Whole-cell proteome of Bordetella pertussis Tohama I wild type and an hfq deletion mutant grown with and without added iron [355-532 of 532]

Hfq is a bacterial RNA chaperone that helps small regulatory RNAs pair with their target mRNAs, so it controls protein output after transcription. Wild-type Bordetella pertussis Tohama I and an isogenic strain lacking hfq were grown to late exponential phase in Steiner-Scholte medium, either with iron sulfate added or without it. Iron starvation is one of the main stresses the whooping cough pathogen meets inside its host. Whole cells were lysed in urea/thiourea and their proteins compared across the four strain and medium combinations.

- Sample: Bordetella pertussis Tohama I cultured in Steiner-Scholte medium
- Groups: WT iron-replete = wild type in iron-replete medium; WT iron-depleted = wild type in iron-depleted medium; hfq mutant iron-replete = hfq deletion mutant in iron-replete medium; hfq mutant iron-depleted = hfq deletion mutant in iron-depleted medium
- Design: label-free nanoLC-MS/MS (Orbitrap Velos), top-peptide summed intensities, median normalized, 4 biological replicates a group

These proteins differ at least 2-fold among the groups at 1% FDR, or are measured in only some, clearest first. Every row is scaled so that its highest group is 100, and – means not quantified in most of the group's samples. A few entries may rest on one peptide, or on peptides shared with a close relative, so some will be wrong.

symbol,name,WT iron-replete,WT iron-depleted,hfq mutant iron-replete,hfq mutant iron-depleted
clpX,ATP-dependent Clp protease ATP-binding subunit ClpX,49,91,58,100
ptxB,Pertussis toxin subunit 2,28,78,71,100
BP3092,Phospholipase D protein,–,66,30,100
BP0800,Probable zinc-binding dehydrogenase,100,57,71,46
BP3066,Methylenetetrahydrofolate reductase,66,97,100,48
tviD,N-terminal region of capsular polysaccharide biosynthesis protein (Partial),100,–,22,–
engB,Probable GTP-binding protein EngB,33,62,50,100
cysS,Cysteine--tRNA ligase,43,100,61,70
BP0569,SAM-dependent MTase RsmB/NOP-type domain-containing protein,33,50,–,100
BP0559,Probable aminotransferase,41,62,47,100
trkA,Trk system potassium uptake protein TrkA,–,84,41,100
nusG,Transcription termination/antitermination protein NusG,44,100,67,92
gcvH,Glycine cleavage system H protein,100,95,80,39
BP3830,Amino acid ABC transporter permease protein,96,27,100,30
BP0182,Iron-sulfur cluster carrier protein,37,67,78,100
BP3321,Amidase,78,47,100,59
aroA,3-phosphoshikimate 1-carboxyvinyltransferase,54,50,93,100
BP3503,LysR-family transcriptional regulator,26,51,83,100
BP2715,Glutathione-dependent peroxiredoxin,46,100,40,66
BP3159,Extracellular solute-binding protein,–,100,67,24
uvrA2,UvrABC system protein A,100,54,92,48
dapA,4-hydroxy-tetrahydrodipicolinate synthase,100,45,88,48
BP0433,Probable LysR-family transcriptional regulator,39,47,100,30
gshB,Glutathione synthetase,100,50,34,75
BP3734,SCO1/SenC family protein,42,45,100,77
BP1569,Lipoprotein,44,100,65,50
BP3467,Exported protein,44,61,74,100
hmgcL,hydroxymethylglutaryl-CoA lyase,100,37,81,51
BP3003,Membrane protein,31,100,39,32
gcvP,Glycine dehydrogenase (decarboxylating),53,28,–,100
ftsE,Cell division ATP-binding protein FtsE,78,100,61,42
BP3823,DUF3460 family protein,–,39,100,62
glmU,Bifunctional protein GlmU,93,76,100,47
arsC,Arsenate reductase,84,100,47,70
BP3862,Extracellular solute-binding protein,44,95,100,38
amn,AMP nucleosidase,–,100,–,32
aroC,Chorismate synthase,100,57,81,45
clpB,Chaperone protein ClpB,100,76,56,46
BP3571,branched-chain-amino-acid transaminase,78,67,100,44
BP0506,Uncharacterized protein,27,100,31,77
BP1296,Lipoprotein,69,100,40,57
BP0680,Glutaredoxin,46,100,81,–
BP1852,Glutamine-binding periplasmic protein,77,100,42,74
ugpB,sn-glycerol-3-phosphate-binding periplasmic protein UgpB,53,43,100,45
BP0305,"High-affinity branched-chain amino acid transporter, ATP-binding protein",–,–,100,32
BP0697,Lipopolysaccharide export system ATP-binding protein LptB,44,–,100,82
BP2535,Exported protein,40,52,100,39
BP0606,Rhodanese domain-containing protein,–,–,48,100
ptxA,Pertussis toxin subunit 1,35,42,71,100
trxA,Thioredoxin,72,47,100,41
rpsK,Small ribosomal subunit protein uS11,99,78,100,39
BP1204,TIM-barrel domain-containing protein,50,49,100,45
bfrE,Probable TonB-dependent receptor for iron transport,–,34,–,100
BP1446,3-hydroxyisobutyryl-CoA hydrolase,87,44,99,100
htpG,Chaperone protein HtpG,100,81,78,46
BP3572,Solute-binding periplasmic protein,83,31,100,28
BP1758,Probable fatty acid desaturase,–,100,92,32
ompR,Two component response regulator,39,100,41,66
BP3063,Aminohydrolase,63,40,100,78
BP2125A,Exported protein,100,71,76,47
ggt,Glutathione hydrolase proenzyme,42,39,100,56
leuB,3-isopropylmalate dehydrogenase,100,66,61,49
BP2750,Lipoprotein,65,100,57,39
BP2197,Ancillary SecYEG translocon subunit,64,45,100,66
panD,Aspartate 1-decarboxylase,81,80,100,49
adhI,S-(hydroxymethyl)glutathione dehydrogenase,100,39,85,55
purF,Amidophosphoribosyltransferase,100,50,51,66
moaD,Molybdopterin synthase sulfur carrier subunit,–,42,100,85
rplI,Large ribosomal subunit protein bL9,97,81,100,46
BP1986,"ABC transporter, ATP-binding protein",36,100,61,72
BP0334,Exported protein,35,–,100,53
BP0117,Uncharacterized protein,60,100,47,48
rpsJ,Small ribosomal subunit protein uS10,99,–,100,45
BP0502,Integrase,59,50,100,51
BP3130,Cyclase,98,35,100,61
yidC,Membrane protein insertase YidC,50,49,100,44
BP2534,Exported protein,95,100,43,44
rplL,Large ribosomal subunit protein bL12,100,79,77,40
glmM,Phosphoglucosamine mutase,58,100,47,80
rplR,Large ribosomal subunit protein uL18,100,44,85,68
BP2757,Cold shock-like protein CspA,66,39,100,45
BP2418,"ABC transport protein, substrate-binding component",–,–,100,38
cysM,Cysteine synthase,77,94,47,100
BP2693,Glutathione hydrolase proenzyme,72,60,100,41
BP0735,Exported protein,–,–,35,100
BP2059,Thiolase,100,61,79,48
BP2291,D-malate dehydrogenase (decarboxylating),89,47,100,75
rplV,Large ribosomal subunit protein uL22,76,42,100,70
prlC,oligopeptidase A,100,72,53,43
rpsI,Small ribosomal subunit protein uS9,49,49,55,100
BP1189,Lipoprotein,48,100,50,79
dnaA,Chromosomal replication initiator protein DnaA,–,41,–,100
nuoL,"NADH-ubiquinone oxidoreductase, chain L",87,44,100,97
BP1360,2-dehydropantoate 2-reductase,71,36,98,100
fmt,Methionyl-tRNA formyltransferase,71,100,49,55
BP3047,Cell division protein ZapA,98,100,68,49
BP2500,Thioredoxin,41,–,–,100
lpdA,Dihydrolipoyl dehydrogenase,68,100,48,47
BP0224,YCII-related domain-containing protein,44,100,71,95
uvrA,UvrABC system protein A,100,–,41,42
hemC,Porphobilinogen deaminase,69,100,48,57
BP3052,Gamma-glutamyltranspeptidase,–,100,–,45
BP0977,Protein tas,49,51,50,100
tolB,Tol-Pal system protein TolB,57,100,48,96
acpP,Acyl carrier protein,100,96,85,45
BP2396,Glutathione-binding protein GsiB,40,100,91,76
mreC,Cell shape-determining protein MreC,39,100,53,97
BP3727,Glycosyl transferases,–,46,–,100
nuoH,NADH-quinone oxidoreductase subunit H,90,39,100,85
BP2398,Isoaspartyl peptidase,100,64,73,46
rlmE,Ribosomal RNA large subunit methyltransferase E,72,90,45,100
plsY,Glycerol-3-phosphate acyltransferase,100,–,72,48
BP3037,DM2 domain-containing protein,30,–,–,100
BP3651,Membrane protein,100,–,49,–
dxs,1-deoxy-D-xylulose-5-phosphate synthase,51,45,52,100
BP2493,ATP-binding protein,71,100,60,42
BP3801,G domain-containing protein,51,97,45,100
proA,Gamma-glutamyl phosphate reductase,46,54,80,100
era,GTPase Era,100,–,49,62
BP3776,MttA/Hcf106 family protein,100,44,–,–
nemA,N-ethylmaleimide reductase,–,45,–,100
gabD,Succinate-semialdehyde dehydrogenase [NADP+],–,48,–,100
BP2713,Hydrolase,46,100,66,48
ftsY,Signal recognition particle receptor FtsY,49,–,100,62
BP3561,Probable parvulin-type peptidyl-prolyl cis-trans isomerase,47,74,75,100
amiC,N-acetylmuramoyl-L-alanine amidase AmiC,100,47,–,–
BP2329,Transferase,56,48,–,100
cyoA,Ubiquinol oxidase subunit 2,95,89,100,47
minC,Probable septum site-determining protein MinC,68,100,–,49
BP2066,Exported protein,–,–,100,50
exbD,Biopolymer transport protein ExbD/TolR,–,56,–,100
nuoN,NADH-quinone oxidoreductase subunit N,56,–,100,–
bhuS,Hemin transport protein,–,100,–,52
bhuT,Hemin binding protein,–,100,–,51
BP2055,Periplasmic substrate-binding protein,–,100,–,32
grpE,Protein GrpE,100,69,58,–
alcA,Alcaligin biosynthesis enzyme,–,46,–,100
acrB,Efflux pump membrane transporter,80,100,–,55
paaK,Phenylacetate-coenzyme A ligase,60,–,100,64
BP1152,Exported protein,–,100,–,42
pssA,CDP-diacylglycerol--serine O-phosphatidyltransferase,49,100,45,–
hfq,RNA-binding protein Hfq,100,59,–,–
alcB,Alcaligin biosynthesis protein,–,58,–,100
bfrI,Ferrisiderophore receptor,–,68,–,100
exbB,Biopolymer transport protein ExbB,–,100,–,44
BP2491,Cytochrome,69,–,100,–
sodA,Superoxide dismutase [Mn],–,63,–,100
iscU,Iron-sulfur cluster assembly scaffold protein IscU,68,100,81,–
bhuR,Outer membrane heme receptor,–,100,–,76
BP1760,Exported protein,–,100,–,51
BP2424,Integral membrane protein,–,100,–,60
alcC,Alcaligin biosynthesis protein,–,69,–,100
alcE,Iron-sulfur protein,–,73,–,100
hmuV,Hemin import ATP-binding protein HmuV,–,100,–,72
tatA,Sec-independent protein translocase protein TatA,100,80,79,–
rpsR,Small ribosomal subunit protein bS18,100,–,–,81
BP1192,Exported protein,100,81,–,–
hisF,Imidazole glycerol phosphate synthase subunit HisF,100,–,–,81
petA,Ubiquinol-cytochrome c reductase iron-sulfur subunit,88,–,100,–
fauA,Ferric alcaligin siderophore receptor,–,86,–,100
glnB,Nitrogen regulatory protein,100,–,99,87
BP0718,Carboxyvinyl-carboxyphosphonate phosphorylmutase,100,87,89,–
BP1727,Exported protein,81,–,100,–
ribF,Riboflavin biosynthesis protein,100,91,–,95
BP1838,Exported protein,100,–,93,–
BP3650,Cytochrome C,94,–,100,–
rpoZ,DNA-directed RNA polymerase subunit omega,–,93,–,100
brfB,Ferric siderophore receptor,–,100,–,96
BP0208,Oxidoreductase,95,100,–,–
brpL,RNA polymerase sigma factor,–,–,–,100
wbpO,Polysaccharide biosynthesis protein,–,100,–,–
BP2915,Exported protein,–,–,100,–
BP1726,MerR-family transcriptional regulator,–,–,100,–
BP1477,LysR family transcriptional regulator,–,–,–,100
BP2701,Membrane transport protein,100,–,–,–
BP1175,Exported protein,100,–,–,–
ampD,"1,6-anhydro-N-acetylmuramyl-L-alanine amidase AmpD",–,–,–,100
BP0682,Exported protein,–,–,100,–